**Bile acids in stool of young children from 3 to 36 months of age, by later islet autoantibody status**

Stool was collected repeatedly between 3 and 36 months of age from infants in Finland, Estonia and Russia who carry HLA alleles conferring type 1 diabetes risk. Children were grouped as controls who stayed islet autoantibody-negative, those who developed a single islet autoantibody, and those who developed multiple autoantibodies, a stage at high risk of progressing to type 1 diabetes. Bile acids were quantified by targeted LC-MS/MS. The liver makes the primary bile acids cholic and chenodeoxycholic acid and conjugates them with glycine or taurine; gut bacteria deconjugate them and convert them into secondary bile acids such as deoxycholic and lithocholic acid.

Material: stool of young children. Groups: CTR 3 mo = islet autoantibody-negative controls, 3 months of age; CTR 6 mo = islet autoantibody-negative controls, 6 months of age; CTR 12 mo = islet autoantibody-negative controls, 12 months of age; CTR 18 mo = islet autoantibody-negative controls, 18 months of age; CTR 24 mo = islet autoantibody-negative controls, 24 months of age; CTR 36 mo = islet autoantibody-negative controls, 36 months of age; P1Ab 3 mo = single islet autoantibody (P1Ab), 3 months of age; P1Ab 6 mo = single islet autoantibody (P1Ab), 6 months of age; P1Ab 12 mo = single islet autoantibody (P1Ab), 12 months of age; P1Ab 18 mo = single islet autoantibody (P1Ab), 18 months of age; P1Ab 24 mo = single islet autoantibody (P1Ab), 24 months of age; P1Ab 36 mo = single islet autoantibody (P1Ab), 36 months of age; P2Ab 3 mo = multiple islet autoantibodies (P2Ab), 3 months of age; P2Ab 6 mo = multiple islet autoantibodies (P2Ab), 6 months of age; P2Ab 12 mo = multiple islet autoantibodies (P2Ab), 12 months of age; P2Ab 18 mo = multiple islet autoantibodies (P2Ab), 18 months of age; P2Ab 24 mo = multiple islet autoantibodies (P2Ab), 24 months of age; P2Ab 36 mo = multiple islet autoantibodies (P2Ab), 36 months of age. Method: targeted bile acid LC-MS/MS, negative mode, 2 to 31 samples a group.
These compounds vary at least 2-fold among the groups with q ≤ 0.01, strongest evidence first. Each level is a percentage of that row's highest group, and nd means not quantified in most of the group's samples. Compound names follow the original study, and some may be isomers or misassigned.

compound,CTR 3 mo,CTR 6 mo,CTR 12 mo,CTR 18 mo,CTR 24 mo,CTR 36 mo,P1Ab 3 mo,P1Ab 6 mo,P1Ab 12 mo,P1Ab 18 mo,P1Ab 24 mo,P1Ab 36 mo,P2Ab 3 mo,P2Ab 6 mo,P2Ab 12 mo,P2Ab 18 mo,P2Ab 24 mo,P2Ab 36 mo
Lithocholic acid,<1,<1,<1,9,46,99,<1,<1,<1,<1,51,50,6,<1,<1,7,13,100
Ursodeoxycholic acid,2,6,48,56,47,39,<1,1,89,54,49,19,1,<1,20,39,100,4
Hyodeoxycholic acid,2,4,23,36,64,64,3,3,18,13,13,55,37,<1,10,22,50,100
Chenodeoxycholic acid,100,43,29,30,11,2,86,59,60,12,15,7,48,28,39,16,26,<1
Hyocholic acid,100,59,13,12,9,9,86,41,16,8,11,5,50,19,17,8,14,5
Glycohyodeoxycholic acid,3,11,51,54,58,32,7,7,46,28,42,23,3,2,6,18,100,20
Cholic acid,100,69,21,23,7,4,87,73,45,17,8,2,25,35,62,12,22,1
Glycoursodeoxycholic acid,4,12,53,58,61,41,8,9,49,29,45,25,4,3,10,21,100,25
Glycolithocholic acid,14,14,15,18,38,100,14,14,14,14,59,56,36,14,14,16,18,71
Taurohyodeoxycholic acid,13,36,42,55,22,25,19,27,100,42,77,16,4,9,22,10,31,15
Tauroursodeoxycholic acid,21,22,42,59,22,21,16,30,100,43,94,19,3,3,24,11,40,17
Oxodeoxycholic acid,100,38,36,14,17,7,33,61,30,16,7,5,32,45,36,18,12,2
Taurohyocholic acid,36,52,30,23,10,11,51,100,37,12,34,12,8,26,32,13,13,10
Glycodehydrocholic acid,83,76,34,34,34,34,100,90,34,69,34,34,53,34,77,34,34,34
Taurodeoxycholic acid,34,32,30,47,60,100,32,34,32,30,61,82,28,30,30,34,42,69
Glycodeoxycholic acid,46,65,78,93,82,63,32,33,100,48,94,78,36,19,38,49,85,95
Glycochenodeoxycholic acid,46,64,69,97,91,65,29,28,100,43,90,84,39,21,36,42,85,85
Taurolithocholic acid,34,34,34,34,34,100,34,34,34,34,34,77,34,34,34,34,34,34
Glycohyocholic acid,67,100,55,52,46,50,99,60,52,45,51,42,54,57,72,46,46,45

In all three groups, chenodeoxycholic and hyocholic acids peak at 3 months and broadly fall with age, while taurodeoxycholic acid peaks at 36 months. Cholic acid follows the same early peak and decline, except in the multiple-autoantibody group, where it peaks at 12 months. Lithocholic and glycolithocholic acids rise with age, peaking at 36 months in controls and the multiple-autoantibody group and at 24–36 months in the single-autoantibody group. This matches the known maturation of the infant gut microbiota, which gradually gains the ability to convert primary into secondary bile acids. Fecal bile acid levels vary widely between children, and the multiple-autoantibody groups are small (only two children at 3 months), so single time points in that group should be read cautiously.